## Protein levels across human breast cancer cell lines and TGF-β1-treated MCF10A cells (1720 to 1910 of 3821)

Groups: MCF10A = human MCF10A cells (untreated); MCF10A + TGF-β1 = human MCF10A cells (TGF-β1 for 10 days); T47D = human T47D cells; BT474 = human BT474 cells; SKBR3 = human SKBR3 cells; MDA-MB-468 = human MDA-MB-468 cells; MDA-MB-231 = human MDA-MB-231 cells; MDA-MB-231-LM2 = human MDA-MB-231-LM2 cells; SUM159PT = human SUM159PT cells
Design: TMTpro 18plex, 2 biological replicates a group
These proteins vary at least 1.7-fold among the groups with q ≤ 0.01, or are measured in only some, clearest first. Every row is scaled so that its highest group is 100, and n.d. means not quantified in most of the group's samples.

| symbol | protein name | MCF10A | MCF10A + TGF-β1 | T47D | BT474 | SKBR3 | MDA-MB-468 | MDA-MB-231 | MDA-MB-231-LM2 | SUM159PT |
| --- | --- | --- | --- | --- | --- | --- | --- | --- | --- | --- |
| UQCRC2 | Cytochrome b-c1 complex subunit 2, mitochondrial | 98 | 79 | 78 | 100 | 98 | 43 | 49 | 48 | 64 |
| TRMT10A | tRNA methyltransferase 10 homolog A | 95 | 78 | 50 | 51 | 100 | 38 | 46 | 71 | 56 |
| DDT | D-dopachrome decarboxylase | 99 | 72 | 51 | 49 | 100 | 60 | 48 | 42 | 55 |
| MRI1 | Methylthioribose-1-phosphate isomerase | 68 | 64 | 56 | 99 | 43 | 100 | 42 | 42 | 59 |
| CHCHD6 | MICOS complex subunit MIC25 | 61 | 58 | 40 | 53 | 100 | 82 | 47 | 40 | 66 |
| RBMXL1 | RNA binding motif protein, X-linked-like-1 | 56 | 41 | 59 | 41 | 64 | 84 | 88 | 100 | 41 |
| ACOT7 | Cytosolic acyl coenzyme A thioester hydrolase | 95 | 100 | 42 | 56 | 92 | 56 | 78 | 69 | 65 |
| PITRM1 | Presequence protease, mitochondrial | 81 | 88 | 57 | 100 | 42 | 50 | 50 | 46 | 68 |
| PLBD2 | Putative phospholipase B-like 2 | 41 | 68 | 65 | 66 | 68 | 42 | 56 | 67 | 100 |
| HSPE1 | 10 kDa heat shock protein, mitochondrial | 100 | 64 | 41 | 76 | 75 | 76 | 56 | 58 | 91 |
| NRDE2 | Nuclear exosome regulator NRDE2 | 56 | 42 | 51 | 81 | 100 | 41 | 44 | 53 | 52 |
| GYS1 | Glycogen [starch] synthase, muscle | 90 | 86 | 71 | 95 | 100 | 69 | 52 | 42 | 84 |
| PRKAG1 | 5'-AMP-activated protein kinase subunit gamma-1 | 39 | 51 | 100 | 67 | 62 | 58 | 61 | 56 | 56 |
| DHX30 | ATP-dependent RNA helicase DHX30 | 63 | 48 | 54 | 44 | 62 | 41 | 80 | 100 | 54 |
| PEPD | Xaa-Pro dipeptidase | 39 | 58 | 47 | 81 | 69 | 93 | 72 | 100 | 78 |
| HM13 | Signal peptide peptidase | 45 | 100 | 42 | 50 | 42 | 41 | 58 | 59 | 42 |
| PRXL2B | Prostamide/prostaglandin F synthase | 35 | 35 | 36 | 55 | 100 | 30 | 34 | 36 | 36 |
| RABGGTA | Geranylgeranyl transferase type-2 subunit alpha | 100 | 82 | 43 | 59 | 73 | 44 | 50 | 49 | 43 |
| TRMT13 | tRNA:m(4)X modification enzyme TRM13 homolog | 59 | 51 | 56 | 50 | 65 | 39 | 81 | 100 | 70 |
| MRPL45 | Large ribosomal subunit protein mL45 | 53 | 46 | 50 | 100 | 52 | 46 | 41 | 41 | 45 |
| HS1BP3 | HCLS1-binding protein 3 | 42 | 77 | 71 | 100 | 66 | 54 | 39 | 37 | 57 |
| POFUT2 | GDP-fucose protein O-fucosyltransferase 2 | 41 | 100 | 54 | 47 | 38 | 46 | 50 | 74 | 92 |
| DTX3L | E3 ubiquitin-protein ligase DTX3L | 69 | 75 | 61 | 73 | 39 | 100 | 57 | 64 | 99 |
| MAGEB2 | Melanoma-associated antigen B2 | 26 | 25 | 27 | 22 | 23 | 22 | 30 | 100 | 26 |
| CCDC6 | Coiled-coil domain-containing protein 6 | 44 | 44 | 92 | 76 | 100 | 81 | 50 | 51 | 48 |
| ARFGAP1 | ADP-ribosylation factor GTPase-activating protein 1 | 49 | 100 | 64 | 81 | 56 | 41 | 56 | 60 | 46 |
| PNP | Purine nucleoside phosphorylase | 74 | 97 | 58 | 56 | 100 | 72 | 86 | 80 | 41 |
| PTPN13 | Tyrosine-protein phosphatase non-receptor type 13 | 91 | 48 | 41 | 58 | 66 | 71 | 41 | 56 | 100 |
| PTRH2 | Peptidyl-tRNA hydrolase 2, mitochondrial | 56 | 58 | 78 | 100 | 39 | 44 | 56 | 56 | 53 |
| IL1RAP | Interleukin-1 receptor accessory protein | 50 | 53 | 36 | 35 | 33 | 35 | 44 | 48 | 100 |
| DOCK11 | Dedicator of cytokinesis protein 11 | 49 | 50 | 60 | 45 | 100 | 44 | 41 | 51 | 67 |
| PRC1 | Protein regulator of cytokinesis 1 | 43 | 38 | 56 | 41 | 57 | 56 | 57 | 100 | 41 |
| RUSF1 | RUS family member 1 | 41 | 58 | 76 | 100 | 85 | 66 | 51 | 49 | 70 |
| CBX3 | Chromobox protein homolog 3 | 47 | 41 | 44 | 57 | 100 | 75 | 63 | 56 | 52 |
| LMF2 | Lipase maturation factor 2 | 50 | 100 | 37 | 59 | 44 | 59 | 40 | 54 | 72 |
| MROH1 | Maestro heat-like repeat-containing protein family member 1 | 51 | 100 | 45 | 97 | 73 | 43 | 45 | 45 | 48 |
| EED | Polycomb protein EED | 55 | 41 | 64 | 49 | 47 | 64 | 100 | 82 | 54 |
| SUGT1 | Protein SGT1 homolog | 62 | 75 | 39 | 45 | 48 | 64 | 100 | 60 | 60 |
| LRBA | Lipopolysaccharide-responsive and beige-like anchor protein | 58 | 51 | 63 | 100 | 66 | 47 | 41 | 44 | 44 |
| NUF2 | Kinetochore protein Nuf2 | 45 | 41 | 41 | 42 | 37 | 57 | 100 | 93 | 58 |
| PPIP5K1 | Inositol hexakisphosphate and diphosphoinositol-pentakisphosphate kinase 1 | 68 | 54 | 100 | 42 | 70 | 51 | 41 | 54 | 52 |
| SURF2 | Surfeit locus protein 2 | 42 | 34 | 100 | 54 | 61 | 64 | 57 | 51 | 38 |
| GSTK1 | Glutathione S-transferase kappa 1 | 68 | 77 | 100 | 97 | 98 | 71 | 43 | 43 | 65 |
| MAP4K2 | Mitogen-activated protein kinase kinase kinase kinase 2 | 38 | 65 | 65 | 100 | 49 | 83 | 53 | 42 | 65 |
| HDAC6 | Protein deacetylase HDAC6 | 56 | 72 | 83 | 93 | 41 | 100 | 60 | 65 | 65 |
| MASTL | Serine/threonine-protein kinase greatwall | 40 | 38 | 49 | 62 | 39 | 71 | 91 | 100 | 42 |
| PBDC1 | Protein PBDC1 | 72 | 66 | 69 | 70 | 64 | 39 | 63 | 100 | 57 |
| ANKMY2 | Ankyrin repeat and MYND domain-containing protein 2 | 41 | 52 | 56 | 59 | 61 | 100 | 62 | 66 | 84 |
| RABEP1 | Rab GTPase-binding effector protein 1 | 39 | 43 | 100 | 63 | 46 | 39 | 46 | 53 | 35 |
| PRKRA | Interferon-inducible double-stranded RNA-dependent protein kinase activator A | 60 | 58 | 63 | 100 | 56 | 66 | 35 | 39 | 50 |
| TMEM164 | Transmembrane protein 164 | 55 | 55 | 67 | 68 | 100 | 39 | 60 | 48 | 37 |
| TMCC3 | Transmembrane and coiled-coil domain protein 3 | 46 | 46 | 41 | 100 | 71 | 42 | 91 | 80 | 38 |
| IGSF3 | Immunoglobulin superfamily member 3 | 51 | 50 | 85 | 86 | 100 | 93 | 41 | 49 | 61 |
| NDUFA6 | NADH dehydrogenase [ubiquinone] 1 alpha subcomplex subunit 6 | 63 | 53 | 57 | 64 | 100 | 49 | 36 | 39 | 48 |
| CAST | Calpastatin | 93 | 83 | 60 | 41 | 72 | 100 | 67 | 93 | 74 |
| NKRF | NF-kappa-B-repressing factor | 69 | 61 | 55 | 41 | 78 | 83 | 100 | 86 | 57 |
| APOO | MICOS complex subunit MIC26 | 47 | 46 | 59 | 100 | 62 | 61 | 40 | 34 | 47 |
| TIMM8B | Mitochondrial import inner membrane translocase subunit Tim8 B | 60 | 39 | 100 | 37 | 62 | 58 | 49 | 69 | 45 |
| LIPA | Lysosomal acid lipase/cholesteryl ester hydrolase | 100 | 81 | 57 | 50 | 40 | 56 | 58 | 48 | 64 |
| PKIA | cAMP-dependent protein kinase inhibitor alpha | 53 | 66 | 36 | 94 | 100 | 43 | 59 | 63 | 49 |
| CBX5 | Chromobox protein homolog 5 | 52 | 49 | 71 | 100 | 39 | 56 | 51 | 67 | 62 |
| RAB29 | Ras-related protein Rab-7L1 | 73 | 100 | 49 | 58 | 69 | 38 | 70 | 77 | 59 |
| GPD2 | Glycerol-3-phosphate dehydrogenase, mitochondrial | 97 | 85 | 56 | 95 | 100 | 97 | 58 | 74 | 43 |
| RBPMS | RNA-binding protein with multiple splicing | 54 | 54 | 42 | 68 | 73 | 76 | 44 | 44 | 100 |
| ACOT13 | Acyl-coenzyme A thioesterase 13 | 63 | 56 | 60 | 72 | 89 | 100 | 40 | 43 | 71 |
| GK | Glycerol kinase | 55 | 81 | 100 | 97 | 69 | 90 | 42 | 50 | 59 |
| LTA4H | Leukotriene A-4 hydrolase | 100 | 68 | 68 | 40 | 61 | 47 | 69 | 58 | 63 |
| PPCS | Phosphopantothenate--cysteine ligase | 54 | 62 | 64 | 74 | 94 | 100 | 49 | 50 | 42 |
| UQCC1 | Ubiquinol-cytochrome c reductase complex assembly factor 1 | 52 | 52 | 60 | 100 | 93 | 36 | 54 | 60 | 45 |
| DENND4C | DENN domain-containing protein 4C | 53 | 64 | 59 | 42 | 100 | 64 | 42 | 47 | 46 |
| WDR91 | WD repeat-containing protein 91 | 78 | 100 | 72 | 56 | 77 | 60 | 37 | 37 | 64 |
| CDKN2AIP | CDKN2A-interacting protein | 43 | 50 | 43 | 100 | 53 | 41 | 58 | 61 | 59 |
| PABPC4 | Polyadenylate-binding protein 4 | 69 | 61 | 61 | 61 | 41 | 100 | 97 | 55 | 64 |
| PAK1IP1 | p21-activated protein kinase-interacting protein 1 | 74 | 55 | 70 | 43 | 100 | 98 | 53 | 50 | 61 |
| TBRG4 | FAST kinase domain-containing protein 4 | 69 | 44 | 100 | 89 | 98 | 75 | 63 | 44 | 50 |
| SPG11 | Spatacsin | 53 | 100 | 97 | 38 | 63 | 45 | 54 | 58 | 63 |
| SLC35A4 | SLC35A4 upstream open reading frame protein | 46 | 47 | 85 | 58 | 100 | 41 | 37 | 44 | 58 |
| AGPAT3 | 1-acyl-sn-glycerol-3-phosphate acyltransferase gamma | 77 | 66 | 76 | 97 | 78 | 46 | 38 | 54 | 100 |
| MED1 | Mediator of RNA polymerase II transcription subunit 1 | 47 | 49 | 55 | 100 | 82 | 42 | 55 | 56 | 54 |
| TDP2 | Tyrosyl-DNA phosphodiesterase 2 | 42 | 40 | 42 | 42 | 100 | 71 | 59 | 51 | 44 |
| CLIC1 | Chloride intracellular channel protein 1 | 58 | 80 | 42 | 58 | 50 | 80 | 93 | 100 | 68 |
| PUM3 | Pumilio homolog 3 | 86 | 69 | 47 | 42 | 67 | 62 | 100 | 82 | 55 |
| RAB24 | Ras-related protein Rab-24 | 36 | 45 | 82 | 100 | 42 | 75 | 46 | 64 | 55 |
| WDR73 | Integrator complex assembly factor WDR73 | 45 | 45 | 100 | 99 | 45 | 45 | 47 | 83 | 47 |
| GOLIM4 | Golgi integral membrane protein 4 | 46 | 74 | 61 | 68 | 45 | 39 | 63 | 71 | 100 |
| DLG1 | Disks large homolog 1 | 49 | 41 | 100 | 46 | 72 | 50 | 56 | 57 | 53 |
| ARL6IP5 | PRA1 family protein 3 | 63 | 84 | 42 | 68 | 54 | 55 | 43 | 61 | 100 |
| ATP10D | Phospholipid-transporting ATPase VD | 60 | 50 | 42 | 34 | 100 | 66 | 39 | 61 | 76 |
| CTIF | CBP80/20-dependent translation initiation factor | 64 | 78 | 40 | 66 | 51 | 54 | 55 | 43 | 100 |
| PUS7 | Pseudouridylate synthase 7 homolog | 68 | 43 | 47 | 86 | 100 | 44 | 52 | 48 | 50 |
| MLYCD | Malonyl-CoA decarboxylase, mitochondrial | 53 | 56 | 100 | 83 | 44 | 61 | 46 | 41 | 50 |
| ARHGAP32 | Rho GTPase-activating protein 32 | 61 | 94 | 100 | 86 | 98 | 96 | 42 | 50 | 52 |
| PPP2R1B | Serine/threonine-protein phosphatase 2A 65 kDa regulatory subunit A beta isoform | 73 | 60 | 76 | 51 | 43 | 100 | 74 | 90 | 47 |
| TTK | Dual specificity protein kinase TTK | 50 | 45 | 47 | 46 | 52 | 100 | 89 | 71 | 44 |
| GTF3C1 | General transcription factor 3C polypeptide 1 | 74 | 56 | 75 | 100 | 43 | 70 | 47 | 46 | 73 |
| LZTFL1 | Leucine zipper transcription factor-like protein 1 | 67 | 100 | 97 | 38 | 54 | 71 | 65 | 93 | 74 |
| GRHL1 | Grainyhead-like protein 1 homolog | 42 | 35 | 39 | 63 | 100 | 65 | 50 | 43 | 32 |
| OXSM | 3-oxoacyl-[acyl-carrier-protein] synthase, mitochondrial | 69 | 53 | 70 | 90 | 100 | 49 | 42 | 52 | 47 |
| ALDH9A1 | 4-trimethylaminobutyraldehyde dehydrogenase | 51 | 54 | 73 | 100 | 47 | 42 | 50 | 50 | 49 |
| GALK1 | Galactokinase | 43 | 63 | 85 | 45 | 100 | 56 | 54 | 54 | 82 |
| MTHFD2 | Bifunctional methylenetetrahydrofolate dehydrogenase/cyclohydrolase, mitochondrial | 100 | 72 | 76 | 73 | 75 | 70 | 41 | 49 | 77 |
| RABEP2 | Rab GTPase-binding effector protein 2 | 47 | 61 | 54 | 57 | 100 | 59 | 37 | 33 | 58 |
| LYPLA1 | Acyl-protein thioesterase 1 | 83 | 91 | 90 | 100 | 52 | 49 | 45 | 46 | 58 |
| PTPRU | Receptor-type tyrosine-protein phosphatase U | 71 | 75 | 32 | 32 | 60 | 44 | 50 | 60 | 100 |
| ATG4A | Cysteine protease ATG4A | 51 | 57 | 96 | 100 | 75 | 81 | 46 | 51 | 41 |
| CAMSAP2 | Calmodulin-regulated spectrin-associated protein 2 | 85 | 100 | 49 | 42 | 49 | 53 | 64 | 71 | 65 |
| NCAPH | Condensin complex subunit 2 | 68 | 59 | 62 | 43 | 52 | 81 | 100 | 99 | 64 |
| TMEM97 | Sigma intracellular receptor 2 | 51 | 39 | 100 | 70 | 48 | 43 | 52 | 63 | 55 |
| COQ10B | Coenzyme Q-binding protein COQ10 homolog B, mitochondrial | 38 | 49 | 67 | 100 | 35 | 45 | 42 | 44 | 34 |
| SCFD1 | Sec1 family domain-containing protein 1 | 42 | 60 | 73 | 100 | 62 | 42 | 55 | 66 | 55 |
| MRPS18B | Small ribosomal subunit protein mS40 | 100 | 69 | 77 | 69 | 98 | 45 | 50 | 43 | 79 |
| C8orf82 | UPF0598 protein C8orf82 | 54 | 52 | 49 | 100 | 57 | 39 | 42 | 43 | 53 |
| AVL9 | Late secretory pathway protein AVL9 homolog | 49 | 53 | 81 | 92 | 100 | 65 | 44 | 52 | 46 |
| VPS4B | Vacuolar protein sorting-associated protein 4B | 84 | 99 | 68 | 100 | 57 | 67 | 65 | 42 | 80 |
| NAMPT | Nicotinamide phosphoribosyltransferase | 59 | 94 | 43 | 58 | 61 | 52 | 100 | 76 | 57 |
| DSG2 | Desmoglein-2 | 100 | 72 | 48 | 54 | 73 | 59 | 42 | 46 | 60 |
| RP2 | Protein XRP2 | 58 | 76 | 100 | 42 | 68 | 95 | 60 | 74 | 82 |
| STUB1 | E3 ubiquitin-protein ligase CHIP | 70 | 64 | 100 | 62 | 82 | 62 | 42 | 46 | 66 |
| RPA1 | Replication protein A 70 kDa DNA-binding subunit | 49 | 42 | 64 | 59 | 54 | 66 | 100 | 81 | 58 |
| CSE1L | Exportin-2 | 61 | 47 | 59 | 100 | 60 | 42 | 72 | 72 | 45 |
| NFKB1 | Nuclear factor NF-kappa-B p105 subunit | 80 | 85 | 43 | 46 | 65 | 51 | 68 | 69 | 100 |
| RETSAT | All-trans-retinol 13,14-reductase | 78 | 100 | 51 | 58 | 53 | 61 | 41 | 54 | 55 |
| PLEKHA1 | Pleckstrin homology domain-containing family A member 1 | 69 | 100 | 40 | 40 | 55 | 66 | 45 | 39 | 47 |
| S100A11 | Protein S100-A11 | 73 | 100 | 70 | 39 | 62 | 60 | 39 | 52 | 61 |
| ENAH | Protein enabled homolog | 85 | 79 | 65 | 86 | 45 | 57 | 40 | 44 | 100 |
| NCOA7 | Nuclear receptor coactivator 7 | 64 | 59 | 42 | 40 | 47 | 80 | 69 | 74 | 100 |
| CAPRIN1 | Caprin-1 | 49 | 46 | 57 | 43 | 42 | 100 | 66 | 62 | 59 |
| ENSA | Alpha-endosulfine | 61 | 41 | 100 | 46 | 53 | 36 | 31 | 48 | 58 |
| ABCF3 | ATP-binding cassette sub-family F member 3 | 46 | 46 | 100 | 49 | 59 | 42 | 53 | 50 | 43 |
| H2BC1 | Histone H2B type 1-A | 22 | 21 | 21 | 24 | 35 | 31 | 100 | 32 | 34 |
| KIF3A | Kinesin-like protein KIF3A | 74 | 95 | 100 | 54 | 42 | 61 | 65 | 59 | 57 |
| TRIM32 | E3 ubiquitin-protein ligase TRIM32 | 75 | 100 | 71 | 51 | 43 | 52 | 72 | 97 | 84 |
| PTP4A2 | Protein tyrosine phosphatase type IVA 2 | 46 | 35 | 100 | 52 | 69 | 68 | 60 | 70 | 44 |
| SEC23IP | SEC23-interacting protein | 58 | 100 | 63 | 42 | 47 | 51 | 64 | 60 | 75 |
| PIEZO1 | Piezo-type mechanosensitive ion channel component 1 | 86 | 92 | 75 | 50 | 55 | 61 | 50 | 43 | 100 |
| AHCYL2 | Adenosylhomocysteinase 3 | 84 | 78 | 79 | 100 | 37 | 69 | 64 | 52 | 76 |
| ASCC1 | Activating signal cointegrator 1 complex subunit 1 | 67 | 70 | 42 | 80 | 100 | 76 | 49 | 50 | 63 |
| GINS3 | DNA replication complex GINS protein PSF3 | 60 | 42 | 85 | 69 | 47 | 76 | 95 | 100 | 73 |
| TMTC3 | Protein O-mannosyl-transferase TMTC3 | 52 | 60 | 70 | 41 | 57 | 53 | 60 | 54 | 100 |
| DIP2C | Disco-interacting protein 2 homolog C | 42 | 38 | 79 | 100 | 71 | 79 | 42 | 63 | 78 |
| TNPO2 | Transportin-2 | 50 | 47 | 71 | 100 | 54 | 51 | 67 | 63 | 42 |
| WARS1 | Tryptophan--tRNA ligase, cytoplasmic | 62 | 87 | 100 | 47 | 43 | 63 | 71 | 81 | 76 |
| NDUFAF1 | Complex I intermediate-associated protein 30, mitochondrial | 58 | 45 | 61 | 100 | 64 | 48 | 43 | 44 | 44 |
| DNAJC15 | DnaJ homolog subfamily C member 15 | 77 | 51 | 52 | 37 | 35 | 60 | 100 | 85 | 61 |
| GOT1 | Aspartate aminotransferase, cytoplasmic | 67 | 49 | 100 | 55 | 59 | 53 | 50 | 53 | 41 |
| SCP2 | Sterol carrier protein 2 | 55 | 62 | 62 | 97 | 92 | 100 | 56 | 43 | 68 |
| TM9SF1 | Transmembrane 9 superfamily member 1 | 44 | 69 | 83 | 100 | 80 | 41 | 40 | 54 | 90 |
| GMNN | Geminin | 52 | 47 | 55 | 49 | 50 | 100 | 82 | 69 | 37 |
| PAXX | Protein PAXX | 43 | 44 | 100 | 71 | 69 | 59 | 47 | 55 | 44 |
| RTN4IP1 | NAD(P)H oxidoreductase RTN4IP1, mitochondrial | 58 | 38 | 52 | 100 | 62 | 62 | 45 | 37 | 59 |
| TSR1 | Pre-rRNA-processing protein TSR1 homolog | 81 | 66 | 52 | 42 | 71 | 68 | 100 | 85 | 54 |
| KEAP1 | Kelch-like ECH-associated protein 1 | 69 | 54 | 62 | 89 | 44 | 93 | 100 | 75 | 50 |
| ACTR8 | Actin-related protein 8 | 66 | 61 | 42 | 55 | 62 | 61 | 100 | 98 | 62 |
| OSBPL6 | Oxysterol-binding protein-related protein 6 | 100 | 77 | 43 | 38 | 39 | 42 | 66 | 78 | 77 |
| CEP43 | Centrosomal protein 43 | 55 | 62 | 59 | 38 | 59 | 100 | 63 | 61 | 58 |
| ARMC9 | LisH domain-containing protein ARMC9 | 51 | 65 | 42 | 49 | 66 | 45 | 59 | 56 | 100 |
| MRPS5 | Small ribosomal subunit protein uS5m | 86 | 56 | 54 | 76 | 100 | 52 | 50 | 43 | 52 |
| CFDP1 | Craniofacial development protein 1 | 62 | 54 | 77 | 60 | 41 | 84 | 100 | 52 | 71 |
| TUBB4B | Tubulin beta-4B chain | 74 | 100 | 76 | 57 | 52 | 31 | 66 | 91 | 86 |
| ATP6V0A1 | V-type proton ATPase 116 kDa subunit a 1 | 56 | 62 | 100 | 44 | 50 | 51 | 45 | 42 | 55 |
| CCDC86 | Coiled-coil domain-containing protein 86 | 61 | 38 | 82 | 68 | 60 | 80 | 100 | 70 | 55 |
| RAB6A | Ras-related protein Rab-6A | 44 | 59 | 51 | 100 | 63 | 71 | 46 | 43 | 46 |
| RAD18 | E3 ubiquitin-protein ligase RAD18 | 52 | 44 | 45 | 41 | 53 | 49 | 82 | 100 | 46 |
| WDR81 | WD repeat-containing protein 81 | 88 | 100 | 71 | 59 | 75 | 73 | 41 | 47 | 76 |
| NAXE | NAD(P)H-hydrate epimerase | 95 | 80 | 100 | 100 | 99 | 88 | 46 | 50 | 53 |
| CDC27 | Cell division cycle protein 27 homolog | 69 | 65 | 64 | 60 | 43 | 47 | 100 | 96 | 70 |
| CDK2 | Cyclin-dependent kinase 2 | 45 | 50 | 76 | 59 | 43 | 54 | 63 | 100 | 48 |
| NECAP2 | Adaptin ear-binding coat-associated protein 2 | 59 | 100 | 58 | 44 | 42 | 49 | 61 | 70 | 74 |
| CYRIB | CYFIP-related Rac1 interactor B | 100 | 79 | 50 | 43 | 45 | 60 | 81 | 60 | 61 |
| TIA1 | Cytotoxic granule associated RNA binding protein TIA1 | 60 | 67 | 55 | 100 | 78 | 77 | 48 | 39 | 95 |
| GRB2 | Growth factor receptor-bound protein 2 | 41 | 54 | 100 | 70 | 77 | 93 | 91 | 95 | 74 |
| EPHX2 | Bifunctional epoxide hydrolase 2 | 43 | 51 | 100 | 39 | 68 | 50 | 39 | 38 | 46 |
| TOR1AIP2 | Torsin-1A-interacting protein 2 | 71 | 91 | 100 | 62 | 39 | 64 | 79 | 83 | 62 |
| PEA15 | Astrocytic phosphoprotein PEA-15 | 44 | 100 | 65 | 52 | 58 | 47 | 65 | 89 | 46 |
| NDUFS1 | NADH-ubiquinone oxidoreductase 75 kDa subunit, mitochondrial | 90 | 81 | 57 | 68 | 100 | 63 | 53 | 53 | 43 |
| DDX47 | Probable ATP-dependent RNA helicase DDX47 | 97 | 58 | 44 | 55 | 87 | 81 | 100 | 85 | 69 |
| MACF1 | Microtubule-actin cross-linking factor 1, isoforms 1/2/3/4/5 | 87 | 100 | 44 | 77 | 51 | 89 | 91 | 84 | 99 |
| C19orf53 | Leydig cell tumor 10 kDa protein homolog | 61 | 41 | 58 | 69 | 55 | 70 | 100 | 73 | 52 |
| ANO6 | Anoctamin-6 | 53 | 79 | 87 | 51 | 39 | 53 | 48 | 58 | 100 |
| WIZ | Protein Wiz | 48 | 42 | 50 | 100 | 48 | 52 | 65 | 51 | 56 |
| PBK | Lymphokine-activated killer T-cell-originated protein kinase | 74 | 44 | 58 | 54 | 44 | 65 | 100 | 91 | 56 |
| CPNE2 | Copine-2 | 100 | 72 | 38 | 56 | 53 | 75 | 60 | 62 | 83 |
| HEXB | Beta-hexosaminidase subunit beta | 44 | 52 | 81 | 58 | 65 | 52 | 43 | 54 | 100 |
| SMC2 | Structural maintenance of chromosomes protein 2 | 71 | 55 | 72 | 43 | 55 | 76 | 87 | 100 | 63 |
| SCYL1 | N-terminal kinase-like protein | 44 | 71 | 75 | 100 | 81 | 82 | 47 | 47 | 58 |
| HDHD5 | Haloacid dehalogenase-like hydrolase domain-containing 5 | 98 | 55 | 75 | 100 | 67 | 62 | 47 | 44 | 62 |
| ACBD3 | Golgi resident protein GCP60 | 50 | 100 | 73 | 67 | 53 | 50 | 42 | 44 | 50 |
| LIG3 | DNA ligase 3 | 62 | 52 | 95 | 100 | 72 | 58 | 61 | 43 | 60 |
| MRPS28 | Small ribosomal subunit protein bS1m | 69 | 43 | 59 | 66 | 100 | 49 | 46 | 46 | 46 |
| CYB561 | Transmembrane ascorbate-dependent reductase CYB561 | 36 | 35 | 100 | 53 | 50 | 56 | 40 | 36 | 37 |
| EML4 | Echinoderm microtubule-associated protein-like 4 | 54 | 49 | 44 | 66 | 67 | 94 | 91 | 68 | 100 |